## Phosphorylation sites in mouse 3T3-L1 adipocytes under insulin stimulation and BCNU/auranofin oxidative stress (rows 1–189 of 1516)

Mouse 3T3-L1 fibroblasts were differentiated into adipocytes. The cells were left untreated or exposed to carmustine (BCNU) plus auranofin for 1 or 2 hours, then kept basal or stimulated with insulin, and phosphopeptides were enriched on titanium dioxide for label-free measurement. BCNU inhibits glutathione reductase and auranofin inhibits thioredoxin reductase, so together they cripple the cell's main thiol antioxidant systems and cause acute oxidative stress. Insulin activates the PI3K–Akt–mTORC1 pathway, which is central to adipocyte glucose uptake and metabolism.

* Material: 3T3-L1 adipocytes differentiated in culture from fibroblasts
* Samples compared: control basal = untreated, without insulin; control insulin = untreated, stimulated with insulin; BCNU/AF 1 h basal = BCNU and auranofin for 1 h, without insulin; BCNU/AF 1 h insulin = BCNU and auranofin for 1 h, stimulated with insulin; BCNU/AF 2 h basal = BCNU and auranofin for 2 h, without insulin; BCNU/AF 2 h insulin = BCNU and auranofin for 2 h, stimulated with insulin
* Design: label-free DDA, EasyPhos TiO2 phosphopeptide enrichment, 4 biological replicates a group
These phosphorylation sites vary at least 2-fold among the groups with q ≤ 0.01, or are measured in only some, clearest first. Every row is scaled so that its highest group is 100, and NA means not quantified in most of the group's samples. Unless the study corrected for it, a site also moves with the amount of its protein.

| gene | residue | accession | protein | control basal | control insulin | BCNU/AF 1 h basal | BCNU/AF 1 h insulin | BCNU/AF 2 h basal | BCNU/AF 2 h insulin |
| --- | --- | --- | --- | --- | --- | --- | --- | --- | --- |
| Mapk1 | T183 | P63085 | Mitogen-activated protein kinase 1 | 1 | 23 | 3 | 33 | 6 | 100 |
| Mapk1 | Y185 | P63085 | Mitogen-activated protein kinase 1 | 2 | 29 | 4 | 39 | 9 | 100 |
| Mapk3 | Y205 | Q63844 | Mitogen-activated protein kinase 3 | 2 | 35 | 4 | 44 | 9 | 100 |
| Mapk3 | T203 | Q63844 | Mitogen-activated protein kinase 3 | 2 | 29 | 3 | 35 | 5 | 100 |
| Afdn | S1795 | Q9QZQ1 | Afadin | 2 | 95 | 3 | 99 | 3 | 100 |
| Rps6 | S235 | P62754 | Small ribosomal subunit protein eS6 | 2 | 100 | 2 | 97 | 5 | 79 |
| Pde3b | S474 | Q61409 | cGMP-inhibited 3',5'-cyclic phosphodiesterase 3B | 2 | 95 | 2 | 100 | 3 | 62 |
| Eif4ebp2 | S65 | P70445 | Eukaryotic translation initiation factor 4E-binding protein 2 | 3 | 100 | 3 | 95 | 5 | 56 |
| Rps6 | S236 | P62754 | Small ribosomal subunit protein eS6 | 2 | 98 | 3 | 100 | 6 | 86 |
| Akt1s1 | T247 | Q9D1F4 | Proline-rich AKT1 substrate 1 | 6 | 97 | 3 | 100 | 3 | 84 |
| Setd1a | T1174 | E9PYH6 | Histone-lysine N-methyltransferase SETD1A | 3 | 84 | 5 | 75 | 14 | 100 |
| Anks1a | S461 | P59672 | Ankyrin repeat and SAM domain-containing protein 1A | 3 | 42 | 5 | 47 | 6 | 100 |
| Gga2 | S418 | Q6P5E6 | ADP-ribosylation factor-binding protein GGA2 | <1 | 32 | 3 | 41 | 3 | 100 |
| Irs2 | S362 | P81122 | Insulin receptor substrate 2 | 5 | 100 | 5 | 95 | 9 | 90 |
| Plin1 | S126 | Q8CGN5 | Perilipin-1 | 34 | 5 | 80 | 9 | 100 | 30 |
| Tom1 | S462 | O88746 | Target of Myb1 membrane trafficking protein | 3 | 50 | 6 | 56 | 11 | 100 |
| Akt2 | S474 | Q60823 | RAC-beta serine/threonine-protein kinase | NA | 77 | 3 | 75 | 4 | 100 |
| Ncbp1 | S22 | Q3UYV9 | Nuclear cap-binding protein subunit 1 | 5 | 74 | 11 | 78 | 10 | 100 |
| Mavs | S220 | Q8VCF0 | Mitochondrial antiviral-signaling protein | 5 | 49 | NA | 63 | 17 | 100 |
| Wdr81 | S1570 | Q5ND34 | WD repeat-containing protein 81 | 6 | 92 | 8 | 82 | 12 | 100 |
| Setd1a | S1176 | E9PYH6 | Histone-lysine N-methyltransferase SETD1A | 3 | 84 | 5 | 75 | 14 | 100 |
| Stmn1 | S25 | P54227 | Stathmin | 4 | 39 | 8 | 46 | 12 | 100 |
| Rps6ka3 | S375 | P18654 | Ribosomal protein S6 kinase alpha-3 | 2 | 39 | 4 | 55 | 11 | 100 |
| Slc26a2 | S12 | Q62273 | Sulfate transporter | 5 | 70 | 6 | 76 | 13 | 100 |
| Ankle2 | S820 | Q6P1H6 | Ankyrin repeat and LEM domain-containing protein 2 | 4 | 44 | 5 | 60 | 8 | 100 |
| Gorasp2 | S418 | Q99JX3 | Golgi reassembly-stacking protein 2 | 4 | 29 | 8 | 45 | 12 | 100 |
| Zc3h11a | S289 | Q6NZF1 | Zinc finger CCCH domain-containing protein 11A | 9 | 66 | 11 | 67 | 28 | 100 |
| Ahnak | S136 | E9Q616 | AHNAK nucleoprotein | 9 | 74 | 14 | 70 | 16 | 100 |
| Ulk1 | S450 | O70405 | Serine/threonine-protein kinase ULK1 | 8 | 100 | 10 | 95 | 8 | 57 |
| Pfkfb3 | S467 | A2AUP3 | 6-phosphofructo-2-kinase/fructose-2,6-biphosphatase 3 | NA | 52 | 4 | 45 | 7 | 100 |
| Akt2 | S478 | Q60823 | RAC-beta serine/threonine-protein kinase | NA | 72 | 3 | 73 | 4 | 100 |
| Arhgap35 | S589 | Q91YM2 | Rho GTPase-activating protein 35 | 6 | 57 | 8 | 56 | 8 | 100 |
| Gigyf2 | S30 | Q6Y7W8 | GRB10-interacting GYF protein 2 | 8 | 64 | 8 | 77 | 8 | 100 |
| Pde3b | S536 | Q61409 | cGMP-inhibited 3',5'-cyclic phosphodiesterase 3B | 2 | 97 | 2 | 100 | 3 | 62 |
| Gys1 | S728 | Q9Z1E4 | Glycogen [starch] synthase, muscle | 5 | 84 | 9 | 82 | 11 | 100 |
| Mast2 | S149 | Q60592 | Microtubule-associated serine/threonine-protein kinase 2 | 5 | 77 | 9 | 85 | 11 | 100 |
| Rps6 | S240 | P62754 | Small ribosomal subunit protein eS6 | 2 | 96 | 3 | 100 | 7 | 86 |
| Tpr | S2223 | F6ZDS4 | Nucleoprotein TPR | 9 | 58 | 13 | 67 | 32 | 100 |
| Etv3 | S245 and/or S250 | Q8R4Z4 | ETS translocation variant 3 | 7 | 86 | 12 | 90 | 25 | 100 |
| Dync1li1 | T513 | Q8R1Q8 | Cytoplasmic dynein 1 light intermediate chain 1 | 6 | 38 | 11 | 43 | 19 | 100 |
| Nup50 | S234 | Q9JIH2 | Nuclear pore complex protein Nup50 | 6 | 30 | 9 | 39 | 17 | 100 |
| Srrm2 | S2224 | Q8BTI8 | Serine/arginine repetitive matrix protein 2 | 10 | 34 | 13 | 42 | 20 | 100 |
| Larp1 | S743 | Q6ZQ58 | La-related protein 1 | 8 | 100 | 18 | 100 | 28 | 83 |
| Tcea1 | S96 | P10711 | Transcription elongation factor A protein 1 | 96 | 8 | 100 | 12 | 98 | 28 |
| Mff | T112 | Q6PCP5 | Mitochondrial fission factor | 5 | 56 | 7 | 62 | 13 | 100 |
| Lpin1 | S356 | Q91ZP3 | Phosphatidate phosphatase LPIN1 | 9 | 100 | 11 | 96 | 18 | 89 |
| Hdgfl2 | S450 | Q3UMU9 | Hepatoma-derived growth factor-related protein 2 | 5 | 100 | 5 | 78 | 11 | 75 |
| Mepce | S126 | Q8K3A9 | 7SK snRNA methylphosphate capping enzyme | 7 | 92 | 12 | 86 | 24 | 100 |
| Bltp3a | S430 | B2KF50 | Bridge-like lipid transfer protein family member 3A | 6 | 100 | NA | 82 | 5 | 47 |
| Toe1 | S349 | Q9D2E2 | Target of EGR1 protein 1 | 9 | 90 | 15 | 92 | 21 | 100 |
| Akt2 | T309 | Q60823 | RAC-beta serine/threonine-protein kinase | NA | 24 | NA | 54 | 4 | 100 |
| Prkag2 | S143 | Q91WG5 | 5'-AMP-activated protein kinase subunit gamma-2 | 6 | 100 | 7 | 62 | 11 | 94 |
| Bcl9l | S956 | Q67FY2 | B-cell CLL/lymphoma 9-like protein | 9 | 63 | 10 | 67 | 20 | 100 |
| Mkl2 | S77 | G3X8R8 | MKL/myocardin-like protein 2 | NA | 58 | 5 | 68 | 6 | 100 |
| Flna | T1750 | Q8BTM8 | Filamin-A | 7 | 23 | 15 | 39 | 49 | 100 |
| Rps6 | S244 | P62754 | Small ribosomal subunit protein eS6 | 3 | 100 | 5 | 100 | 6 | 97 |
| Pfkfb3 | S461 | A2AUP3 | 6-phosphofructo-2-kinase/fructose-2,6-biphosphatase 3 | 7 | 54 | 9 | 48 | 11 | 100 |
| Clcc1 | S433 | Q99LI2 | Chloride channel CLIC-like protein 1 | 5 | 82 | 9 | 69 | 6 | 100 |
| Atf7 | T326 | Q8R0S1 | Cyclic AMP-dependent transcription factor ATF-7 | 7 | 60 | 11 | 37 | 38 | 100 |
| Rps6kb2 | T420 | Q9Z1M4 | Ribosomal protein S6 kinase beta-2 | NA | 59 | 4 | 72 | 15 | 100 |
| Ahnak | S4890 | E9Q616 | AHNAK nucleoprotein | 14 | 70 | 14 | 73 | 21 | 100 |
| Pdcd4 | S76 | Q61823 | Programmed cell death protein 4 | 8 | 100 | 8 | 87 | 11 | 94 |
| Acaca | S5 | Q5SWU9 | Acetyl-CoA carboxylase 1 | 1 | 36 | NA | 49 | 4 | 100 |
| Cobll1 | S770 | Q3UMF0 | Cordon-bleu protein-like 1 | 11 | 57 | 17 | 61 | 42 | 100 |
| Sh3bp1 | S632 | P55194 | SH3 domain-binding protein 1 | 10 | 72 | 13 | 72 | 16 | 100 |
| Golga5 | S153 | Q9QYE6 | Golgin subfamily A member 5 | 7 | 52 | 7 | 48 | 10 | 100 |
| Kif21a | S855 | Q9QXL2 | Kinesin-like protein KIF21A | 7 | 36 | 13 | 39 | 13 | 100 |
| Tsc2 | S939 | Q61037 | Tuberin | 26 | 92 | 11 | 100 | 16 | 75 |
| Mindy1 | S103 | Q76LS9 | Ubiquitin carboxyl-terminal hydrolase MINDY-1 | 5 | 55 | NA | 75 | NA | 100 |
| Fchsd2 | S681 | Q3USJ8 | F-BAR and double SH3 domains protein 2 | 10 | 61 | 12 | 61 | 17 | 100 |
| Clcc1 | S429 | Q99LI2 | Chloride channel CLIC-like protein 1 | 6 | 81 | 10 | 71 | 6 | 100 |
| Ppp1r12c | S411 | Q3UMT1 | Protein phosphatase 1 regulatory subunit 12C | 8 | 43 | 9 | 47 | 25 | 100 |
| Dab2ip | S995 | Q3UHC7 | Disabled homolog 2-interacting protein | 6 | 61 | 10 | 61 | 19 | 100 |
| Tsc22d4 | S271 | Q9EQN3 | TSC22 domain family protein 4 | 11 | 78 | 14 | 83 | 21 | 100 |
| Ulk1 | S614 | O70405 | Serine/threonine-protein kinase ULK1 | NA | 64 | NA | 74 | 8 | 100 |
| Abhd15 | S425 | Q5F2F2 | Protein ABHD15 | 15 | 100 | 16 | 97 | 15 | 62 |
| Nop56 | S554 | Q9D6Z1 | Nucleolar protein 56 | 12 | 88 | 17 | 91 | 19 | 100 |
| Lnpk | S194 | Q7TQ95 | Endoplasmic reticulum junction formation protein lunapark | NA | 47 | NA | 52 | 5 | 100 |
| Cct2 | S260 | P80314 | T-complex protein 1 subunit beta | 5 | 100 | 9 | 70 | 8 | 65 |
| Rps6kb1 | T444 | Q8BSK8 | Ribosomal protein S6 kinase beta-1 | NA | 66 | NA | 63 | 9 | 100 |
| Usp24 | S1296 | B1AY13 | Ubiquitin carboxyl-terminal hydrolase 24 | 12 | 100 | 13 | 91 | 21 | 79 |
| Acly | S455 | Q91V92 | ATP-citrate synthase | 18 | 100 | 15 | 99 | 16 | 81 |
| Ulk1 | S622 | O70405 | Serine/threonine-protein kinase ULK1 | 15 | 85 | 23 | 93 | 37 | 100 |
| Flnc | S2234 | Q8VHX6 | Filamin-C | 30 | 96 | 17 | 100 | 15 | 65 |
| Mid1ip1 | S71 | Q9CQ20 | Mid1-interacting protein 1 | 13 | 69 | 19 | 71 | 17 | 100 |
| Phka2 | S735 | Q8BWJ3 | Phosphorylase b kinase regulatory subunit alpha, liver isoform | 7 | 67 | 11 | 99 | 12 | 100 |
| Akap12 | S273 | Q9WTQ5 | A-kinase anchor protein 12 | 5 | 42 | 6 | 57 | 11 | 100 |
| Rps6kb1 | S441 | Q8BSK8 | Ribosomal protein S6 kinase beta-1 | NA | 71 | NA | 64 | 10 | 100 |
| Gsk3b | S9 | Q9WV60 | Glycogen synthase kinase-3 beta | 13 | 97 | 11 | 100 | 14 | 98 |
| Eef2 | T59 | P58252 | Elongation factor 2 | 86 | 13 | 100 | 11 | 51 | 18 |
| Wnk4 | S676 | Q80UE6 | Serine/threonine-protein kinase WNK4 | NA | 75 | 5 | 68 | 9 | 100 |
| Zc3h11a | S740 | Q6NZF1 | Zinc finger CCCH domain-containing protein 11A | 14 | 81 | 23 | 92 | 56 | 100 |
| Eef2 | T57 | P58252 | Elongation factor 2 | 87 | 14 | 100 | 11 | 52 | 18 |
| Pcbp2 | S268 | Q61990 | Poly(rC)-binding protein 2 | 10 | 100 | 13 | 99 | 16 | 58 |
| Rps6ka3 | T365 | P18654 | Ribosomal protein S6 kinase alpha-3 | 11 | 81 | 17 | 84 | 21 | 100 |
| Gatad2b | S339 | Q8VHR5 | Transcriptional repressor p66-beta | 10 | 36 | 13 | 43 | 19 | 100 |
| Ahnak | S5553 | E9Q616 | AHNAK nucleoprotein | 8 | 80 | 9 | 60 | 11 | 100 |
| Rps6kb1 | S447 | Q8BSK8 | Ribosomal protein S6 kinase beta-1 | NA | 69 | 6 | 65 | 9 | 100 |
| Dync1li1 | S516 | Q8R1Q8 | Cytoplasmic dynein 1 light intermediate chain 1 | 13 | 45 | 19 | 56 | 40 | 100 |
| Irf3 | S171 | P70671 | Interferon regulatory factor 3 | 10 | 61 | 14 | 66 | 21 | 100 |
| Tns1 | S1054 | E9Q0S6 | Tensin-1 | 15 | 100 | 19 | 88 | 21 | 90 |
| Epb41l1 | S540 | Q9Z2H5 | Band 4.1-like protein 1 | 15 | 33 | 14 | 40 | 15 | 100 |
| Nek9 | S834 | Q8K1R7 | Serine/threonine-protein kinase Nek9 | 11 | 61 | 10 | 68 | 19 | 100 |
| Arhgap24 | S624 | Q8C4V1 | Rho GTPase-activating protein 24 | 5 | 48 | NA | 69 | NA | 100 |
| Shc1 | Y423 | P98083 | SHC-transforming protein 1 | 14 | 89 | 15 | 95 | 24 | 100 |
| Rps6kb2 | S423 | Q9Z1M4 | Ribosomal protein S6 kinase beta-2 | NA | 61 | 3 | 33 | 14 | 100 |
| Mknk2 | S74 | Q8CDB0 | MAP kinase-interacting serine/threonine-protein kinase 2 | 15 | 100 | 16 | 76 | 17 | 73 |
| Plekhf2 | S226 | Q91WB4 | Pleckstrin homology domain-containing family F member 2 | 15 | 100 | 19 | 95 | 18 | 82 |
| Chmp2b | S187 | Q8BJF9 | Charged multivesicular body protein 2b | NA | 100 | 10 | 88 | 13 | 74 |
| Rps6ka4 | S347 | Q9Z2B9 | Ribosomal protein S6 kinase alpha-4 | 14 | 39 | 23 | 42 | 59 | 100 |
| Arhgap29 | S920 | Q8CGF1 | Rho GTPase-activating protein 29 | 9 | 64 | 13 | 78 | 24 | 100 |
| Phip | S674 | Q8VDD9 | PH-interacting protein | 7 | 80 | 11 | 71 | 4 | 100 |
| Pde3b | S296 | Q61409 | cGMP-inhibited 3',5'-cyclic phosphodiesterase 3B | 9 | 100 | NA | 92 | 11 | 55 |
| Smcr8 | S416 | Q3UMB5 | Guanine nucleotide exchange protein SMCR8 | 15 | 100 | 20 | 94 | 28 | 71 |
| Cast | S303 | P51125 | Calpastatin | 15 | 74 | 8 | 66 | 16 | 100 |
| Tpd52l2 | S12 | Q9CYZ2 | Tumor protein D54 | 11 | 54 | 16 | 58 | 21 | 100 |
| Ybx3 | S126 | Q9JKB3 | Y-box-binding protein 3 | NA | 53 | 7 | 58 | 10 | 100 |
| Iws1 | S667 | Q8C1D8 | Protein IWS1 homolog | 4 | 70 | 6 | 67 | 19 | 100 |
| Wfs1 | S9 | P56695 | Wolframin | NA | 74 | 9 | 68 | 15 | 100 |
| Rps6ka1 | S358 | P18653 | Ribosomal protein S6 kinase alpha-1 | NA | 43 | NA | 55 | 7 | 100 |
| Rhbdf2 | S295 | Q80WQ6 | Inactive rhomboid protein 2 | 10 | 47 | 15 | 57 | 46 | 100 |
| Pfkfb2 | S486 | P70265 | 6-phosphofructo-2-kinase/fructose-2,6-bisphosphatase 2 | 18 | 100 | 14 | 100 | 17 | 90 |
| Lipe | S651 | P54310 | Hormone-sensitive lipase | 73 | 17 | 100 | 19 | 93 | 27 |
| Trip11 | S1961 | E9Q512 | Thyroid hormone receptor interactor 11 | 10 | 36 | 15 | 43 | 38 | 100 |
| Fam13a | S287 | Q8BGI4 | Protein FAM13A | 9 | 62 | 12 | 62 | 9 | 100 |
| Dock1 | S1858 | Q8BUR4 | Dedicator of cytokinesis protein 1 | 93 | 77 | 100 | 82 | 4 | 87 |
| Cdkn2aip | S124 | Q8BI72 | CDKN2A-interacting protein | 9 | 85 | 12 | 77 | 19 | 100 |
| Numa1 | S1974 | E9Q7G0 | Nuclear mitotic apparatus protein 1 | 5 | 100 | 7 | 82 | 11 | 87 |
| Eif4ebp2 | T70 | P70445 | Eukaryotic translation initiation factor 4E-binding protein 2 | 9 | 100 | 9 | 91 | 9 | 63 |
| Rps6ka4 | S343 | Q9Z2B9 | Ribosomal protein S6 kinase alpha-4 | 14 | 39 | 23 | 42 | 59 | 100 |
| Ppp1r12a | S507 | Q9DBR7 | Protein phosphatase 1 regulatory subunit 12A | 13 | 45 | 13 | 50 | 16 | 100 |
| Map2k1 | S222 | P31938 | Dual specificity mitogen-activated protein kinase kinase 1 | 9 | 32 | 11 | 38 | 15 | 100 |
| Bcl2l11 | S73 | O54918 | Bcl-2-like protein 11 | 9 | 87 | NA | 88 | 20 | 100 |
| Ahnak | S178 | E9Q616 | AHNAK nucleoprotein | 13 | 50 | 24 | 56 | 31 | 100 |
| Palld | S901 | Q9ET54 | Palladin | 19 | 70 | 22 | 75 | 17 | 100 |
| Rragc | S2 | Q99K70 | Ras-related GTP-binding protein C | 12 | 100 | 6 | 82 | 12 | 79 |
| Tanc2 | S1446 | A2A690 | Protein TANC2 | 12 | 82 | 17 | 76 | 24 | 100 |
| Map3k3 | S166 | Q61084 | Mitogen-activated protein kinase kinase kinase 3 | 18 | 80 | 17 | 71 | 21 | 100 |
| Fam8a1 | S31 | Q3URQ4 | Family with sequence similarity 8, member A1 | 5 | 36 | 14 | 47 | 22 | 100 |
| Phka2 | S729 | Q8BWJ3 | Phosphorylase b kinase regulatory subunit alpha, liver isoform | 64 | 17 | 100 | 26 | 89 | 29 |
| Svil | S220 | Q8K4L3 | Supervillin | 17 | 21 | 25 | 27 | 71 | 100 |
| Bbx | S159 | Q8VBW5 | HMG box transcription factor BBX | 11 | 61 | 14 | 57 | 25 | 100 |
| Szt2 | S3230 | A2A9C3 | KICSTOR complex protein SZT2 | 10 | 84 | 11 | 100 | 12 | 59 |
| Tbc1d4 | S595 | Q8BYJ6 | TBC1 domain family member 4 | 18 | 96 | 17 | 91 | 18 | 100 |
| Plin1 | S410 | Q8CGN5 | Perilipin-1 | 75 | 19 | 100 | 22 | 97 | 27 |
| Thoc5 | T328 | Q8BKT7 | THO complex subunit 5 homolog | 13 | 81 | 19 | 89 | 51 | 100 |
| Chd2 | S1727 | E9PZM4 | Chromodomain-helicase-DNA-binding protein 2 | 9 | 69 | 14 | 64 | 32 | 100 |
| Eml3 | S199 | Q8VC03 | Echinoderm microtubule-associated protein-like 3 | 25 | 80 | 23 | 82 | 22 | 100 |
| Epb41l1 | S544 | Q9Z2H5 | Band 4.1-like protein 1 | 21 | 52 | 20 | 55 | 20 | 100 |
| Sympk | S494 | Q80X82 | Symplekin | 12 | 61 | 16 | 53 | 40 | 100 |
| Tnks1bp1 | S1022 | P58871 | 182 kDa tankyrase-1-binding protein | 4 | 21 | 7 | 25 | 8 | 100 |
| Mcam | S608 | Q8R2Y2 | Cell surface glycoprotein MUC18 | 69 | 15 | 100 | 19 | 90 | 20 |
| Prkaa1 | S496 | Q5EG47 | 5'-AMP-activated protein kinase catalytic subunit alpha-1 | 21 | 100 | 24 | 93 | 22 | 74 |
| Agfg1 | T177 | Q8K2K6 | Arf-GAP domain and FG repeat-containing protein 1 | 100 | 47 | 79 | 48 | 47 | 20 |
| Kansl3 | S511 and/or S515 | A2RSY1 | KAT8 regulatory NSL complex subunit 3 | 96 | 13 | 100 | 18 | 99 | 32 |
| Lima1 | S735 | Q9ERG0 | LIM domain and actin-binding protein 1 | 22 | 17 | 33 | 22 | 100 | 82 |
| Mideas | T647 and/or S653 | E9Q2I4 | Mitotic deacetylase associated SANT domain protein | 18 | 63 | 25 | 62 | 58 | 100 |
| Nelfe | S51 | P19426 | Negative elongation factor E | 16 | 40 | 24 | 39 | 74 | 100 |
| Akap12 | S270 | Q9WTQ5 | A-kinase anchor protein 12 | NA | 49 | 8 | 49 | 14 | 100 |
| Pdcd11 | S1468 | Q6NS46 | Protein RRP5 homolog | 15 | 95 | 18 | 100 | 23 | 83 |
| Afdn | S1172 | Q9QZQ1 | Afadin | 97 | 34 | 100 | 31 | 81 | 19 |
| Sorbs1 | S96 | Q62417 | Sorbin and SH3 domain-containing protein 1 | 24 | 85 | 25 | 72 | 17 | 100 |
| Rbms2 | T38 | Q8VC70 | RNA-binding motif, single-stranded-interacting protein 2 | 100 | 55 | 52 | 38 | 31 | 13 |
| Dnm1l | S616 | Q8K1M6 | Dynamin-1-like protein | 27 | 77 | 22 | 73 | 36 | 100 |
| Ric1 | T995 | Q69ZJ7 | Guanine nucleotide exchange factor subunit RIC1 | 12 | 67 | 22 | 70 | 47 | 100 |
| Map1a | T2182 | Q9QYR6 | Microtubule-associated protein 1A | 15 | 53 | 17 | 69 | 19 | 100 |
| Ap4e1 | S851 | Q80V94 | AP-4 complex subunit epsilon-1 | 14 | 58 | 17 | 56 | 25 | 100 |
| Pdap1 | S178 | Q3UHX2 | 28 kDa heat- and acid-stable phosphoprotein | 21 | 100 | 24 | 87 | 24 | 86 |
| Arhgef12 | S341 | Q8R4H2 | Rho guanine nucleotide exchange factor 12 | NA | 72 | 13 | 77 | 13 | 100 |
| Pcif1 | T150 | P59114 | mRNA (2'-O-methyladenosine-N(6)-)-methyltransferase | 7 | 50 | 14 | 62 | 21 | 100 |
| Tns1 | S575 | E9Q0S6 | Tensin-1 | 6 | 100 | NA | 80 | 7 | 91 |
| Mapk14 | T180 | P47811 | Mitogen-activated protein kinase 14 | 13 | 12 | 26 | 17 | 100 | 84 |
| Rpp30 | S251 | O88796 | Ribonuclease P protein subunit p30 | NA | 70 | 8 | 72 | NA | 100 |
| Tmcc3 | S235 | Q8R310 | Transmembrane and coiled-coil domain protein 3 | 17 | 70 | 17 | 78 | 14 | 100 |
| Snx2 | T104 | Q9CWK8 | Sorting nexin-2 | 3 | 37 | 11 | 33 | 25 | 100 |
| Ndrg1 | S330 | Q62433 | Protein NDRG1 | 30 | 100 | 23 | 86 | 22 | 82 |
| Dync1i2 | S81 | O88487 | Cytoplasmic dynein 1 intermediate chain 2 | 17 | 72 | 18 | 79 | 18 | 100 |
| Rps6kb1 | S427 | Q8BSK8 | Ribosomal protein S6 kinase beta-1 | NA | 100 | NA | 100 | 13 | 81 |
| Sh3pxd2a | S546 | O89032 | SH3 and PX domain-containing protein 2A | 28 | 81 | 24 | 78 | 22 | 100 |
| Nfatc3 | S344 | P97305 | Nuclear factor of activated T-cells, cytoplasmic 3 | 17 | 57 | 31 | 62 | 27 | 100 |
| Golga5 | S150 | Q9QYE6 | Golgin subfamily A member 5 | NA | 45 | 9 | 54 | 11 | 100 |
| Mapk14 | Y182 | P47811 | Mitogen-activated protein kinase 14 | 17 | 12 | 30 | 18 | 100 | 95 |
| Atg2b | S885 | Q80XK6 | Autophagy-related protein 2 homolog B | 9 | 92 | 21 | 100 | 23 | 83 |
| Irs1 | S522 | P35569 | Insulin receptor substrate 1 | 14 | 99 | 15 | 80 | 18 | 100 |
| Mtor | T2474 | Q9JLN9 | Serine/threonine-protein kinase mTOR | 18 | 100 | 15 | 83 | 17 | 56 |
| Rreb1 | S1629 | Q3UH06 | Ras-responsive element-binding protein 1 | 15 | 100 | 12 | 93 | 27 | NA |
| Mrtfa | S41 | Q8K4J6 | Myocardin-related transcription factor A | 13 | 52 | 16 | 71 | 22 | 100 |
| Thrap3 | S238 | Q569Z6 | Thyroid hormone receptor-associated protein 3 | 19 | 54 | 18 | 55 | 21 | 100 |
| Pi4k2a | S51 | Q2TBE6 | Phosphatidylinositol 4-kinase type 2-alpha | 19 | 76 | 22 | 82 | 26 | 100 |

Classic insulin-responsive sites of the Akt–mTOR pathway are high in every insulin-stimulated group and low without insulin. These include Akt2 S474/S478, PRAS40 (Akt1s1) T247, Pde3b S474, Irs2 S362 and ribosomal protein S6 S235/S236. The activation-loop sites of ERK1/2 (Mapk3 T203/Y205, Mapk1 T183/Y185) are strongest when insulin follows 2 h of BCNU/auranofin, and S126 on perilipin-1 is highest in basal cells under oxidative stress.